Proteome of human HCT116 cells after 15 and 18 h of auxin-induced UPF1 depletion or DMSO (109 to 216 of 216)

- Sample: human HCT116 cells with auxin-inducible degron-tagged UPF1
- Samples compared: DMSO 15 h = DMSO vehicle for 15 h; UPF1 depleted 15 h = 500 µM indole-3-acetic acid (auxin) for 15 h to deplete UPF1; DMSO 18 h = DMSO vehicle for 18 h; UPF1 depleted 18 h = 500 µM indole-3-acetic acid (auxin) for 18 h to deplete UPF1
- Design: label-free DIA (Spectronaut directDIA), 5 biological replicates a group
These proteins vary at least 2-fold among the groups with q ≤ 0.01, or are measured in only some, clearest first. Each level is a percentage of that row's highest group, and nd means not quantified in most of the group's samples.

Gene name,DMSO 15 h,UPF1 depleted 15 h,DMSO 18 h,UPF1 depleted 18 h
MCM10,98,57,100,48
PPCDC,50,93,53,100
C12orf60,99,56,100,47
WHR1,43,91,46,100
IRS2,47,89,60,100
KLF2,39,100,37,100
SSBP3,80,40,100,44
ITPKC,47,80,50,100
TNFRSF12A,50,100,44,100
SLC1A4,48,89,47,100
ULBP3,44,88,44,100
NISCH,50,94,52,100
MST1R,51,96,45,100
SLC7A1,52,85,50,100
SERINC1,51,91,47,100
SPG11,44,100,49,93
MRFAP1L2,43,83,44,100
IBTK,46,80,46,100
CBLC,39,100,47,97
SMIM7,61,92,45,100
CRELD1,50,84,50,100
TUBA3E,46,71,47,100
KDM5A,52,100,50,100
PPP1R35,44,95,55,100
NPW,100,52,89,45
SRSF8,50,88,49,100
LAMB3,45,74,49,100
AP5Z1,47,100,46,95
HSPB8,48,81,53,100
TACSTD2,57,82,47,100
FSTL1,85,36,100,35
TXNL4B,49,100,53,98
DEPDC1,97,50,100,44
FBXL6,95,44,100,49
TP53I3,48,81,50,100
TRNP1,40,77,58,100
R3HCC1L,47,88,46,100
DOLPP1,58,88,48,100
DAP,44,86,55,100
NCOR1,41,92,47,100
VGF,53,73,48,100
SKP2,83,41,100,47
ICAM5,53,99,43,100
PRKAB2,46,86,58,100
LRRC58,100,36,100,39
TUFT1,43,100,54,95
SNAPC5,47,94,52,100
ARL4A,85,46,100,49
ARL4C,91,52,100,47
LPIN1,43,82,37,100
PEA15,49,80,46,100
ATF3,28,91,17,100
YY1AP1,100,57,82,38
MKRN3,42,91,31,100
SC5D,47,92,48,100
KDM4C,22,91,65,100
GNB5,82,55,100,42
GORAB,43,86,41,100
SLC25A38,41,92,47,100
MSX1,82,50,100,46
CDKN2B,39,76,59,100
ABHD2,40,83,36,100
PFKFB4,48,100,52,94
STYK1,49,87,41,100
CLK2,88,41,100,34
TRAPPC6A,41,76,51,100
DNAJB9,45,98,48,100
TET2,85,58,100,49
CLDN4,41,85,58,100
WDR45,46,82,47,100
KLHL25,38,88,44,100
TSTD2,39,71,46,100
CEP89,41,92,66,100
ADGRA3,97,61,100,48
FOXO1,83,52,100,36
ABCA7,39,85,41,100
PRELID3B,100,70,87,48
TRERF1,86,52,100,41
ABHD3,60,95,48,100
LRFN1,81,43,100,44
RASSF2,88,41,100,67
AKAP3,48,72,47,100
PTPRU,100,61,91,31
ZNF557,100,51,97,46
ATRAID,100,73,91,32
GPRC5B,76,41,100,49
A0A2R8YCV2,64,83,50,100
RFX7,99,56,100,47
GLDC,66,42,100,48
C19orf54,57,84,47,100
REEP1,54,40,96,100
ZNF649,41,99,48,100
CLK4,50,100,51,94
MSANTD2,48,100,56,98
FUT1,47,100,88,97
UQCC3,66,84,49,100
GNPTAB,85,44,100,58
HNRNPUL2,74,80,46,100
RNFT1,99,63,100,39
ELF3,43,94,50,100
HSPD1P1,74,80,48,100
RNF5,61,84,41,100
DNAH1,74,79,41,100
CHCHD10,100,49,62,48
CISD3,100,71,93,48
LRRC24,62,48,100,54
A0A1W2PQ13,80,48,100,57
TMEM184B,100,83,74,50